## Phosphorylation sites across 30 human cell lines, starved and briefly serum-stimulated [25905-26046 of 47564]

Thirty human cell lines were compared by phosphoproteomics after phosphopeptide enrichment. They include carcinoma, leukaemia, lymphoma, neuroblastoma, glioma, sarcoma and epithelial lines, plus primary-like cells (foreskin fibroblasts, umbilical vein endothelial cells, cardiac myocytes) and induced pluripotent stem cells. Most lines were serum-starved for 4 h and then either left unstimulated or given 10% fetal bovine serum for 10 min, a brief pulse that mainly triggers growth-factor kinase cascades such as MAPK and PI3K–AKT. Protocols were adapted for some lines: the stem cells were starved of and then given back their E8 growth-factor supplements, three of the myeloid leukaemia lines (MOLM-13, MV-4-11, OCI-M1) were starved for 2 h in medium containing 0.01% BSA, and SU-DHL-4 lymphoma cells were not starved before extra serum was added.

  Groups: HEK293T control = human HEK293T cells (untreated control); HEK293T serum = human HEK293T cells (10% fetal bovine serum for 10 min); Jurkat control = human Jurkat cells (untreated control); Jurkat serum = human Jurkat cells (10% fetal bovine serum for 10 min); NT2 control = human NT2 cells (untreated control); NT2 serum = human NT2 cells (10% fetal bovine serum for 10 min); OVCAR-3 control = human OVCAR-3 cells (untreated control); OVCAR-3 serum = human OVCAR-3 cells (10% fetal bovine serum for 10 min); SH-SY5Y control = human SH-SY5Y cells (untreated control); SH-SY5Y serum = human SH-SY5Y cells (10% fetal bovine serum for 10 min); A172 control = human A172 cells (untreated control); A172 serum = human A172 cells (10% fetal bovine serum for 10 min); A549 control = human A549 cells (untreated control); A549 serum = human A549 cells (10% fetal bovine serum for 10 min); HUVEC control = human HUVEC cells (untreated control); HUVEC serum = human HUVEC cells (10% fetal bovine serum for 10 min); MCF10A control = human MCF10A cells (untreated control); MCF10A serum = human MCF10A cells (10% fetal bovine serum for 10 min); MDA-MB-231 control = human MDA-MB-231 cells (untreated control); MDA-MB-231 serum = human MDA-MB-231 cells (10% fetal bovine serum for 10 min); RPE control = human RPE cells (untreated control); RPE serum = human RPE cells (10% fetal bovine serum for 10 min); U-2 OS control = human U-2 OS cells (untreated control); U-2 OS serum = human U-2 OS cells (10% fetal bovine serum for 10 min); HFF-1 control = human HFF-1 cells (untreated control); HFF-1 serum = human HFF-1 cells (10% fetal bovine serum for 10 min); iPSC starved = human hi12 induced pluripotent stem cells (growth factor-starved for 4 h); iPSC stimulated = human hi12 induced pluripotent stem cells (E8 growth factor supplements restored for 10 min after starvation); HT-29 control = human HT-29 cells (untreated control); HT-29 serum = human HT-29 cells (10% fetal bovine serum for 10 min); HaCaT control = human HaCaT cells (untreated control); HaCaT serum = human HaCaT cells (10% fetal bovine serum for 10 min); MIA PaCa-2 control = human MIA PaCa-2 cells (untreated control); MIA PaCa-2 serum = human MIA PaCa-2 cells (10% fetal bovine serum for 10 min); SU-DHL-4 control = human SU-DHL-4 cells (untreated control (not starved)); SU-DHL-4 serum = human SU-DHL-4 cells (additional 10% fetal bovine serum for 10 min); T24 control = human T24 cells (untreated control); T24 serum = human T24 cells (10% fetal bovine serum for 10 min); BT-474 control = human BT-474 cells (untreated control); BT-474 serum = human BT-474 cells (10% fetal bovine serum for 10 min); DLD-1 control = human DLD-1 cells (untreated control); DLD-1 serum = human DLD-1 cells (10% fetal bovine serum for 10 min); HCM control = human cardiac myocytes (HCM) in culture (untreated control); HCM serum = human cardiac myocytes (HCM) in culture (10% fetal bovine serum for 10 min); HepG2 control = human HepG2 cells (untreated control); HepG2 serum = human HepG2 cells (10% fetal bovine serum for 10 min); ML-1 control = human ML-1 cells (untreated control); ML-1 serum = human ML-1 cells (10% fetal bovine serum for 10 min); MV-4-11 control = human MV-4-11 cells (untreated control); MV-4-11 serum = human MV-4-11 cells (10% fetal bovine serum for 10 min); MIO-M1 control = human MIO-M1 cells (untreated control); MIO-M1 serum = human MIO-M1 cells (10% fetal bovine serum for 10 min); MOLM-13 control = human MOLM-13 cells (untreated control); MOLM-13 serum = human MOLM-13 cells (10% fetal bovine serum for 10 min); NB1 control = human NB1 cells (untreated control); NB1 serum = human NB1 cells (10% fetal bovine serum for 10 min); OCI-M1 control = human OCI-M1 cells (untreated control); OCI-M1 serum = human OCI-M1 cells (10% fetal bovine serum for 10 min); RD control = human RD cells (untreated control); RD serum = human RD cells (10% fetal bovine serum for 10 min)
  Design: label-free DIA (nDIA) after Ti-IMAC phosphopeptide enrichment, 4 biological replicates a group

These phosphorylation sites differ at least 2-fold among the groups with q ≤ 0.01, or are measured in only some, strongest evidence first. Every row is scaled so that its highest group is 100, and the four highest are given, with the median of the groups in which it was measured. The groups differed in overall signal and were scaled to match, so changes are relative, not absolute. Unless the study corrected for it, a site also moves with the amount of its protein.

DPYSL2 S537 (Dihydropyrimidinase-related protein 2) [Q16555]: iPSC starved (100), iPSC stimulated (82), OCI-M1 control (9), OCI-M1 serum (<1); PLEKHG5 T177 (Pleckstrin homology domain-containing family G member 5) [O94827]: HCM control (100), HUVEC serum (54), HCM serum (53), HUVEC control (43), median of 8 (38); CAPRIN1 T646 (Caprin-1) [Q14444]: iPSC starved (100), OVCAR-3 control (95), iPSC stimulated (85), OVCAR-3 serum (71), median of 20 (32); CHD8 S2220 (Chromodomain-helicase-DNA-binding protein 8) [Q9HCK8]: Jurkat serum (100), Jurkat control (93), OCI-M1 control (63), MV-4-11 control (59), median of 14 (20); DIP2B S784 (Disco-interacting protein 2 homolog B) [Q9P265]: NB1 control (100), HepG2 control (93), HepG2 serum (68), BT-474 control (58), median of 20 (12); TAF8 S280 (Transcription initiation factor TFIID subunit 8) [Q7Z7C8]: Jurkat control (100), HepG2 serum (83), Jurkat serum (49), HEK293T control (48), median of 16 (12); BCL2 S70 (Apoptosis regulator Bcl-2) [P10415]: MV-4-11 serum (100), MV-4-11 control (<1); PCYT1B S333 (Choline-phosphate cytidylyltransferase B) [Q9Y5K3]: iPSC starved (100), iPSC stimulated (65), RD control (22), RD serum (15), median of 6 (15); CEP104 S353 (Centrosomal protein of 104 kDa) [O60308]: ML-1 control (100), Jurkat control (58), ML-1 serum (48), Jurkat serum (37), median of 8 (34); SETX S2639 (Probable helicase senataxin) [Q7Z333]: SU-DHL-4 serum (100), T24 serum (99), HaCaT serum (80), SU-DHL-4 control (72), median of 20 (14); BSN S2012 (Protein bassoon) [Q9UPA5]: NB1 control (100), NB1 serum (43), SH-SY5Y control (31), SH-SY5Y serum (<1).
COBL S287 (Protein cordon-bleu) [O75128]: MCF10A serum (100), HepG2 serum (95), iPSC stimulated (88), NT2 serum (86), median of 22 (52); CASKIN1 T737 (Caskin-1) [Q8WXD9]: NB1 serum (100), NB1 control (73), NT2 serum (53), NT2 control (46), median of 16 (14); CCNY S326 (Cyclin-Y) [Q8ND76]: HFF-1 control (100), RPE control (88), HFF-1 serum (84), RPE serum (75), median of 60 (24); ASMTL S421 (Probable bifunctional dTTP/UTP pyrophosphatase/methyltransferase protein) [O95671]: MIA PaCa-2 control (100), MIA PaCa-2 serum (63), T24 serum (19), SU-DHL-4 serum (17), median of 16 (6); ATXN2 S207 (Ataxin-2) [Q99700]: DLD-1 serum (100), T24 control (89), OCI-M1 serum (86), DLD-1 control (85), median of 36 (37); ZMYND8 S406 (MYND-type zinc finger-containing chromatin reader ZMYND8) [Q9ULU4]: NT2 control (100), iPSC starved (94), iPSC stimulated (94), NT2 serum (83), median of 60 (34); NACA T941 (Nascent polypeptide-associated complex subunit alpha, muscle-specific form) [E9PAV3]: RD serum (100), RD control (98), MOLM-13 serum (2), MOLM-13 control (1); KRT18 S242 (Keratin, type I cytoskeletal 18) [P05783]: HT-29 serum (100), HT-29 control (100), A549 control (70), A549 serum (48), median of 24 (24); PHLDB1 S453 (Pleckstrin homology-like domain family B member 1) [Q86UU1]: MIO-M1 serum (100), HFF-1 serum (93), HCM serum (51), HCM control (17), median of 14 (7); SOX13 S338 (Transcription factor SOX-13) [Q9UN79]: T24 control (100), HEK293T control (97), SH-SY5Y control (70), SH-SY5Y serum (51), median of 14 (10); RAPGEF3 S528 (Rap guanine nucleotide exchange factor 3) [O95398]: ML-1 control (100), ML-1 serum (67), OVCAR-3 serum (41), OVCAR-3 control (36), median of 12 (22).
CENPT S160 (Centromere protein T) [Q96BT3]: HCM serum (100), MIO-M1 serum (82), BT-474 serum (68), T24 serum (64), median of 24 (6); BACE1 S498 (Beta-secretase 1) [P56817]: RPE serum (100), NB1 serum (74), NB1 control (65), RPE control (44), median of 24 (14); STON2 S272 (Stonin-2) [Q8WXE9]: ML-1 serum (100), ML-1 control (87), OVCAR-3 control (58), OCI-M1 serum (54), median of 12 (22); RBM6 S373 (RNA-binding protein 6) [P78332]: SU-DHL-4 control (100), Jurkat serum (81), OVCAR-3 serum (80), OVCAR-3 control (74), median of 28 (12); PGAM1 S14 (Phosphoglycerate mutase 1) [P18669]: HCM serum (100), HCM control (95), RPE control (89), HFF-1 control (88), median of 60 (49); NHS S271 (Actin remodeling regulator NHS) [Q6T4R5]: HCM control (100), A549 control (80), MDA-MB-231 control (39), HCM serum (37), median of 20 (16); LIMK2 S293 (LIM domain kinase 2) [P53671]: Jurkat serum (100), T24 serum (85), Jurkat control (48), HUVEC serum (46), median of 38 (12); TOP2A S1469 (DNA topoisomerase 2-alpha) [P11388]: SU-DHL-4 serum (100), SU-DHL-4 control (55), NT2 control (15), OVCAR-3 serum (14), median of 30 (5); NUP35 S53 (Nucleoporin NUP35) [Q8NFH5]: HepG2 serum (100), HepG2 control (83), NB1 serum (69), RD serum (68), median of 30 (33); TNKS1BP1 S456 (182 kDa tankyrase-1-binding protein) [Q9C0C2]: HaCaT serum (100), MCF10A serum (76), MCF10A control (72), HT-29 serum (44), median of 28 (14); PTPN13 S1516 (Tyrosine-protein phosphatase non-receptor type 13) [Q12923]: ML-1 serum (100), iPSC stimulated (66), iPSC starved (61), A549 control (31), median of 26 (7).
DOCK9 Y1237 (Dedicator of cytokinesis protein 9) [Q9BZ29]: MDA-MB-231 control (100), MDA-MB-231 serum (84), HUVEC control (80), DLD-1 serum (55), median of 30 (12); SUPT5H T791 (Transcription elongation factor SPT5) [O00267]: HepG2 serum (100), HepG2 control (84), OVCAR-3 serum (73), NT2 control (70), median of 60 (34); PTPN14 S770 (Tyrosine-protein phosphatase non-receptor type 14) [Q15678]: A172 serum (100), RD control (26), HCM serum (20), HCM control (18), median of 12 (<1); EIF3A Y32 (Eukaryotic translation initiation factor 3 subunit A) [Q14152]: SU-DHL-4 control (100), MOLM-13 control (90), SU-DHL-4 serum (80), MOLM-13 serum (67), median of 8 (31); PTPN13 Y1315 (Tyrosine-protein phosphatase non-receptor type 13) [Q12923]: MCF10A serum (100), NT2 serum (67), U-2 OS serum (50), RPE serum (36), median of 22 (14); PTGES3 S82 (Prostaglandin E synthase 3) [Q15185]: SU-DHL-4 control (100), SU-DHL-4 serum (86), OCI-M1 control (14), OCI-M1 serum (14), median of 6 (14); PIK3C2A S1084 (Phosphatidylinositol 4-phosphate 3-kinase C2 domain-containing subunit alpha) [O00443]: HUVEC control (100), HUVEC serum (80), SH-SY5Y control (45), U-2 OS control (45), median of 38 (21); GEN1 S394 (Flap endonuclease GEN homolog 1) [Q17RS7]: SU-DHL-4 control (100), SU-DHL-4 serum (87), iPSC starved (26), SH-SY5Y serum (22), median of 20 (12); RPRD2 S976 (Regulation of nuclear pre-mRNA domain-containing protein 2) [Q5VT52]: HEK293T control (100), HEK293T serum (96), RPE control (82), NB1 serum (72), median of 60 (50); LARP1 S596 (La-related protein 1) [Q6PKG0]: HCM serum (100), HCM control (93), MIO-M1 serum (48), HT-29 serum (34), median of 14 (8); FAM53C S234 (Protein FAM53C) [Q9NYF3]: MIA PaCa-2 serum (100), MIA PaCa-2 control (89), MCF10A control (78), HFF-1 control (76), median of 60 (45).
FAM53C S232 (Protein FAM53C) [Q9NYF3]: MIA PaCa-2 serum (100), MIA PaCa-2 control (89), MCF10A control (78), HFF-1 control (76), median of 60 (45); MYO9A S1811 (Unconventional myosin-IXa) [B2RTY4]: RPE serum (100), SU-DHL-4 serum (100), SU-DHL-4 control (75), ML-1 serum (63), median of 16 (42); SPIRE1 S735 (Protein spire homolog 1) [Q08AE8]: MIO-M1 control (100), ML-1 control (81), RPE control (80), MIO-M1 serum (48), median of 22 (21); SCAF11 S796 (Protein SCAF11) [Q99590]: SU-DHL-4 control (100), MCF10A control (89), SU-DHL-4 serum (86), HFF-1 control (78), median of 60 (43); PIK3C3 S455 (Phosphatidylinositol 3-kinase catalytic subunit type 3) [Q8NEB9]: MDA-MB-231 serum (100), MDA-MB-231 control (93), iPSC starved (87), HUVEC serum (79), median of 22 (43); MAPKBP1 S1314 (Mitogen-activated protein kinase-binding protein 1) [O60336]: HFF-1 serum (100), HCM serum (93), MCF10A serum (88), ML-1 serum (73), median of 56 (28); NBEAL2 S1647 (Neurobeachin-like protein 2) [Q6ZNJ1]: OCI-M1 control (100), OCI-M1 serum (93), MDA-MB-231 control (68), MDA-MB-231 serum (68), median of 24 (37); ARAF S212 (Serine/threonine-protein kinase A-Raf) [P10398]: ML-1 serum (100), HCM serum (73), A549 serum (72), MV-4-11 control (43), median of 8 (5); MAGEC1 S1063 (Melanoma-associated antigen C1) [O60732]: U-2 OS serum (100), U-2 OS control (95), MIO-M1 control (<1), MIO-M1 serum (<1); MTF2 S452 (Metal-response element-binding transcription factor 2) [Q9Y483]: SU-DHL-4 control (100), MV-4-11 serum (99), RD control (93), RD serum (93), median of 28 (45); PGM2 S165 (Phosphopentomutase) [Q96G03]: HepG2 serum (100), MIO-M1 serum (98), MIO-M1 control (97), MOLM-13 control (75), median of 60 (37).
PHF2 S655 (Lysine-specific demethylase PHF2) [O75151]: HFF-1 serum (100), HaCaT serum (91), MIA PaCa-2 serum (89), RPE serum (81), median of 60 (30); AK1 S38 (Adenylate kinase isoenzyme 1) [P00568]: MCF10A control (100), BT-474 control (85), BT-474 serum (82), NB1 serum (77), median of 28 (20); INO80 S58 (Chromatin-remodeling ATPase INO80) [Q9ULG1]: MV-4-11 serum (100), iPSC stimulated (84), Jurkat control (50), Jurkat serum (46), median of 18 (11); TRAF7 S88 (E3 ubiquitin-protein ligase TRAF7) [Q6Q0C0]: HaCaT control (100), HT-29 control (70), HaCaT serum (66), HT-29 serum (50), median of 48 (11); LARP7 S261 (La-related protein 7) [Q4G0J3]: SU-DHL-4 serum (100), SU-DHL-4 control (98), HEK293T control (67), SH-SY5Y control (67), median of 60 (38); SHROOM3 S963 (Protein Shroom3) [Q8TF72]: OVCAR-3 serum (100), ML-1 serum (42), OVCAR-3 control (31), DLD-1 serum (29), median of 20 (6); TLK1 S33 (Serine/threonine-protein kinase tousled-like 1) [Q9UKI8]: A549 serum (100), A549 control (49), SH-SY5Y serum (49), MDA-MB-231 serum (43), median of 18 (17); FOXM1 T627 (Forkhead box protein M1) [Q08050]: U-2 OS control (100), U-2 OS serum (72), T24 control (71), SH-SY5Y control (69), median of 32 (39); POLR1G T159 (DNA-directed RNA polymerase I subunit RPA34) [O15446]: T24 control (100), HaCaT serum (51), DLD-1 control (48), U-2 OS control (47), median of 28 (18); SRRM2 S1552 (Serine/arginine repetitive matrix protein 2) [Q9UQ35]: HFF-1 control (100), RPE control (97), SH-SY5Y control (87), SH-SY5Y serum (84), median of 60 (42); HNRNPK S89 (Heterogeneous nuclear ribonucleoprotein K) [P61978]: MOLM-13 serum (100), MCF10A serum (61), MOLM-13 control (59), MCF10A control (52), median of 38 (7).
GTF3C2 S147 (General transcription factor 3C polypeptide 2) [Q8WUA4]: SH-SY5Y control (100), HEK293T control (84), HEK293T serum (59), SH-SY5Y serum (48), median of 20 (13); RBM12B S718 (RNA-binding protein 12B) [Q8IXT5]: OCI-M1 serum (100), OCI-M1 control (98), A172 serum (87), HepG2 serum (85), median of 60 (58); PPP4R3A S780 (Serine/threonine-protein phosphatase 4 regulatory subunit 3A) [Q6IN85]: NT2 control (100), HepG2 control (91), HepG2 serum (90), MIA PaCa-2 serum (85), median of 58 (49); N4BP2 S751 (NEDD4-binding protein 2) [Q86UW6]: SH-SY5Y control (100), NT2 control (99), SU-DHL-4 control (90), OVCAR-3 control (89), median of 14 (22); CEP152 T1351 (Centrosomal protein of 152 kDa) [O94986]: OCI-M1 serum (100), OCI-M1 control (97), MOLM-13 serum (78), MOLM-13 control (76), median of 40 (19); SRRM1 S769 (Serine/arginine repetitive matrix protein 1) [Q8IYB3]: MCF10A control (100), NT2 control (91), HEK293T control (77), MCF10A serum (72), median of 60 (37); ANKRD50 S253 (Ankyrin repeat domain-containing protein 50) [Q9ULJ7]: MCF10A control (100), MIA PaCa-2 serum (88), T24 control (73), MCF10A serum (65), median of 14 (36); HIVEP3 S720 (Transcription factor HIVEP3) [Q5T1R4]: MIA PaCa-2 control (100), A172 serum (81), MV-4-11 control (80), MIA PaCa-2 serum (67), median of 26 (27); ZNF609 S842 (Zinc finger protein 609) [O15014]: Jurkat control (100), Jurkat serum (92), NT2 serum (62), OVCAR-3 serum (46), median of 26 (11); PPFIA3 S668 (Liprin-alpha-3) [O75145]: NB1 serum (100), NB1 control (71), SH-SY5Y serum (11), RD control (10), median of 16 (4); PASK T957 (PAS domain-containing serine/threonine-protein kinase) [Q96RG2]: SU-DHL-4 control (100), SU-DHL-4 serum (87), OCI-M1 control (66), iPSC starved (66), median of 12 (57).
NBR1 S833 (Next to BRCA1 gene 1 protein) [Q14596]: HCM control (100), HepG2 serum (96), HepG2 control (92), MDA-MB-231 serum (54), median of 22 (25); NONO T450 (Non-POU domain-containing octamer-binding protein) [Q15233]: HEK293T control (100), HEK293T serum (94), NT2 control (89), SH-SY5Y control (88), median of 60 (35); C2CD2L S662 (Phospholipid transfer protein C2CD2L) [O14523]: BT-474 control (100), BT-474 serum (100), MCF10A control (97), HUVEC control (97), median of 60 (47); ADGRG1 S687 (Adhesion G-protein coupled receptor G1) [Q9Y653]: ML-1 control (100), ML-1 serum (76), OVCAR-3 serum (18), OVCAR-3 control (12), median of 8 (9); ARHGEF26 S239 (Rho guanine nucleotide exchange factor 26) [Q96DR7]: iPSC stimulated (100), MDA-MB-231 control (97), T24 serum (96), iPSC starved (89), median of 30 (43); MAPK8IP1 S214 (C-Jun-amino-terminal kinase-interacting protein 1) [Q9UQF2]: NB1 control (100), NB1 serum (38), RD serum (24), RD control (12), median of 8 (5); OBI1 S688 (ORC ubiquitin ligase 1) [Q5W0B1]: MOLM-13 serum (100), OCI-M1 control (99), DLD-1 serum (96), OCI-M1 serum (94), median of 28 (39); CNTROB Y57 (Centrobin) [Q8N137]: HCM serum (100), NB1 control (98), OCI-M1 control (91), HCM control (72), median of 26 (33); SLC2A4 S488 (Solute carrier family 2, facilitated glucose transporter member 4) [P14672]: HepG2 serum (100), HepG2 control (86), iPSC starved (1), iPSC stimulated (<1); SND1 S126 (Staphylococcal nuclease domain-containing protein 1) [Q7KZF4]: MOLM-13 control (100), MOLM-13 serum (77), OCI-M1 serum (27), ML-1 control (24), median of 10 (16); RICTOR S1162 (Rapamycin-insensitive companion of mTOR) [Q6R327]: iPSC stimulated (100), BT-474 control (91), iPSC starved (89), BT-474 serum (89), median of 32 (41).
SIM1 S642 (Single-minded homolog 1) [P81133]: OVCAR-3 serum (100), OVCAR-3 control (83), HFF-1 control (2), HFF-1 serum (<1); CRYBG3 S1007 (Very large A-kinase anchor protein) [Q68DQ2]: NB1 serum (100), NB1 control (82), OVCAR-3 serum (31), DLD-1 serum (28), median of 22 (6); CCR1 S352 (C-C chemokine receptor type 1) [P32246]: MOLM-13 control (100), MV-4-11 control (95), MOLM-13 serum (59), MV-4-11 serum (47), median of 8 (20); ATF2 T71 (Cyclic AMP-dependent transcription factor ATF-2) [P15336]: HepG2 serum (100), HepG2 control (100), NB1 serum (87), NB1 control (84), median of 60 (31); DLG1 S138 (Disks large homolog 1) [Q12959]: DLD-1 control (100), DLD-1 serum (80), iPSC stimulated (64), A172 serum (61), median of 38 (14); RITA1 T89 (RBPJ-interacting and tubulin-associated protein 1) [Q96K30]: HEK293T control (100), HEK293T serum (70), HCM control (18), ML-1 control (15), median of 12 (7); CNOT3 Y323 (CCR4-NOT transcription complex subunit 3) [O75175]: OVCAR-3 control (100), OVCAR-3 serum (74), T24 control (73), iPSC stimulated (48), median of 30 (32); OBI1 S438 (ORC ubiquitin ligase 1) [Q5W0B1]: SU-DHL-4 serum (100), SU-DHL-4 control (53), MOLM-13 serum (40), Jurkat serum (26), median of 20 (16); GEMIN4 S205 (Gem-associated protein 4) [P57678]: HepG2 serum (100), HepG2 control (74), RD serum (64), RD control (57), median of 32 (34); LRRFIP1 S3 (Leucine-rich repeat flightless-interacting protein 1) [Q32MZ4]: HaCaT control (100), HaCaT serum (92), T24 serum (52), T24 control (51), median of 14 (31); NIBAN1 S582 (Protein Niban 1) [Q9BZQ8]: MIO-M1 control (100), HFF-1 control (98), MIO-M1 serum (98), HaCaT control (93), median of 28 (23).
ANLN S678 (Anillin) [Q9NQW6]: U-2 OS serum (100), OVCAR-3 serum (73), NT2 serum (57), OVCAR-3 control (51), median of 22 (11); MAP4 S896 (Microtubule-associated protein 4) [P27816]: HFF-1 serum (100), U-2 OS serum (7), HaCaT control (3), HaCaT serum (2), median of 6 (2); CAP1 S310 (Adenylyl cyclase-associated protein 1) [Q01518]: NT2 control (100), T24 control (84), Jurkat control (68), T24 serum (68), median of 60 (36); MARCHF7 S428 (E3 ubiquitin-protein ligase MARCHF7) [Q9H992]: HCM serum (100), MV-4-11 serum (96), RPE serum (85), MV-4-11 control (83), median of 22 (28); CRTC2 T458 (CREB-regulated transcription coactivator 2) [Q53ET0]: HEK293T serum (100), HUVEC serum (99), MIA PaCa-2 control (90), MDA-MB-231 serum (76), median of 12 (42); EP400 S1732 (E1A-binding protein p400) [Q96L91]: HT-29 serum (100), HT-29 control (98), NB1 serum (80), SU-DHL-4 control (75), median of 60 (37); L3MBTL2 S689 (Lethal(3)malignant brain tumor-like protein 2) [Q969R5]: Jurkat control (100), Jurkat serum (95), MV-4-11 serum (93), MV-4-11 control (85), median of 60 (47); FILIP1L S1019 (Filamin A-interacting protein 1-like) [Q4L180]: HFF-1 serum (100), HUVEC serum (89), HUVEC control (80), A172 serum (62), median of 10 (30); ZC3H18 S118 (Zinc finger CCCH domain-containing protein 18) [Q86VM9]: SU-DHL-4 serum (100), MIA PaCa-2 serum (97), MIA PaCa-2 control (96), MOLM-13 serum (87), median of 58 (40); ZFPM2 S904 (Zinc finger protein ZFPM2) [Q8WW38]: HUVEC serum (100), RD serum (98), HUVEC control (88), RD control (87), median of 8 (27); ZBTB21 S435 (Zinc finger and BTB domain-containing protein 21) [Q9ULJ3]: MIA PaCa-2 serum (100), BT-474 serum (95), BT-474 control (89), MIA PaCa-2 control (70), median of 60 (37).
SCRIB S504 (Protein scribble homolog) [Q14160]: ML-1 control (100), ML-1 serum (97), OVCAR-3 serum (85), HT-29 serum (76), median of 60 (43); HNRNPA3 S358 (Heterogeneous nuclear ribonucleoprotein A3) [P51991]: SU-DHL-4 control (100), SU-DHL-4 serum (90), Jurkat serum (80), SH-SY5Y control (71), median of 60 (44); EIF4B S442 (Eukaryotic translation initiation factor 4B) [P23588]: OVCAR-3 serum (100), SU-DHL-4 serum (92), T24 serum (84), HaCaT serum (73), median of 18 (13); ESYT1 S1034 (Extended synaptotagmin-1) [Q9BSJ8]: MOLM-13 serum (100), HFF-1 control (94), MOLM-13 control (93), SU-DHL-4 serum (89), median of 60 (44); CC2D1B S528 (Coiled-coil and C2 domain-containing protein 1B) [Q5T0F9]: HaCaT control (100), RPE control (62), MIO-M1 control (59), HT-29 control (54), median of 36 (13); ZC3H13 T1170 (Zinc finger CCCH domain-containing protein 13) [Q5T200]: OVCAR-3 control (100), OVCAR-3 serum (70), OCI-M1 control (41), OCI-M1 serum (36), median of 26 (11); CIBAR1 S139 (CBY1-interacting BAR domain-containing protein 1) [A1XBS5]: HFF-1 serum (100), RPE serum (94), NT2 control (42), NT2 serum (35), median of 18 (21); FKBP15 S307 (FK506-binding protein 15) [Q5T1M5]: HFF-1 control (100), RPE control (98), A172 control (81), HaCaT control (68), median of 50 (31); FBLIM1 S11 (Filamin-binding LIM protein 1) [Q8WUP2]: HUVEC serum (100), HUVEC control (99), HFF-1 serum (59), OVCAR-3 control (32), median of 16 (23); LRMDA S153 (Leucine-rich melanocyte differentiation-associated protein) [Q9H2I8]: OVCAR-3 control (100), T24 serum (98), OVCAR-3 serum (35), T24 control (27), median of 8 (11); EDC3 S131 (Enhancer of mRNA-decapping protein 3) [Q96F86]: Jurkat serum (100), Jurkat control (97), NT2 control (68), RD control (62), median of 60 (42).
SCRIB S446 (Protein scribble homolog) [Q14160]: iPSC stimulated (100), U-2 OS serum (90), A172 serum (71), OVCAR-3 serum (64), median of 22 (16); MEF2C T404 (Myocyte-specific enhancer factor 2C) [Q06413]: SU-DHL-4 control (100), SU-DHL-4 serum (88), MOLM-13 control (31), MV-4-11 control (30), median of 14 (13); PRKAB2 S184 (5'-AMP-activated protein kinase subunit beta-2) [O43741]: HFF-1 control (100), HFF-1 serum (87), U-2 OS serum (69), HUVEC serum (61), median of 60 (30); TUBB3 S78 (Tubulin beta-3 chain) [Q13509]: MOLM-13 control (100), MOLM-13 serum (86), ML-1 control (4), ML-1 serum (4), median of 10 (2); MARCKSL1 S151 (MARCKS-related protein) [P49006]: SU-DHL-4 serum (100), SU-DHL-4 control (94), HT-29 control (41), NT2 control (40), median of 18 (16); PRRC2B S226 (Protein PRRC2B) [Q5JSZ5]: HEK293T control (100), HEK293T serum (89), HT-29 control (79), HT-29 serum (77), median of 60 (50); SRSF10 S133 (Serine/arginine-rich splicing factor 10) [O75494]: MIA PaCa-2 serum (100), MIA PaCa-2 control (99), SH-SY5Y serum (81), NT2 serum (80), median of 60 (50); PKP4 Y470 (Plakophilin-4) [Q99569]: MCF10A control (100), MCF10A serum (62), HT-29 control (29), DLD-1 control (25), median of 14 (9); XPNPEP1 T558 (Xaa-Pro aminopeptidase 1) [Q9NQW7]: HUVEC control (100), RPE control (73), OVCAR-3 serum (45), OVCAR-3 control (43), median of 30 (14); PHACTR2 S302 (Phosphatase and actin regulator 2) [O75167]: RPE serum (100), HFF-1 serum (86), HUVEC serum (84), HCM serum (82), median of 14 (50); TCERG1 S804 (Transcription elongation regulator 1) [O14776]: HEK293T control (100), Jurkat serum (82), HEK293T serum (81), SH-SY5Y serum (55), median of 10 (48).
PDLIM7 S274 (PDZ and LIM domain protein 7) [Q9NR12]: T24 control (100), T24 serum (83), HFF-1 control (70), HFF-1 serum (40), median of 16 (13); TAF3 S297 (Transcription initiation factor TFIID subunit 3) [Q5VWG9]: HepG2 control (100), HepG2 serum (98), SU-DHL-4 control (79), HT-29 control (79), median of 60 (41); ABL1 T823 (Tyrosine-protein kinase ABL1) [P00519]: BT-474 control (100), ML-1 control (78), HCM control (60), HCM serum (50), median of 14 (3); ANXA2 Y317 (Annexin A2) [P07355]: HFF-1 control (100), HFF-1 serum (92), MCF10A control (88), MCF10A serum (83), median of 24 (16); LIPE S630 (Hormone-sensitive lipase) [Q05469]: HT-29 serum (100), HT-29 control (84), MCF10A serum (3), SU-DHL-4 serum (2), median of 8 (2); MED26 S373 (Mediator of RNA polymerase II transcription subunit 26) [O95402]: SU-DHL-4 control (100), SU-DHL-4 serum (96), MIA PaCa-2 serum (50), NT2 control (40), median of 20 (18); EMSY T1073 (BRCA2-interacting transcriptional repressor EMSY) [Q7Z589]: OCI-M1 control (100), NB1 serum (81), NB1 control (78), OCI-M1 serum (73), median of 10 (14); MED1 S1252 (Mediator of RNA polymerase II transcription subunit 1) [Q15648]: MV-4-11 serum (100), MV-4-11 control (99), Jurkat control (69), Jurkat serum (52), median of 8 (20); FZD6 S683 (Frizzled-6) [O60353]: RPE control (100), OVCAR-3 control (93), ML-1 control (92), A172 control (53), median of 26 (14); ACIN1 S729 (Apoptotic chromatin condensation inducer in the nucleus) [Q9UKV3]: SU-DHL-4 control (100), HaCaT control (92), HaCaT serum (89), SU-DHL-4 serum (73), median of 60 (8).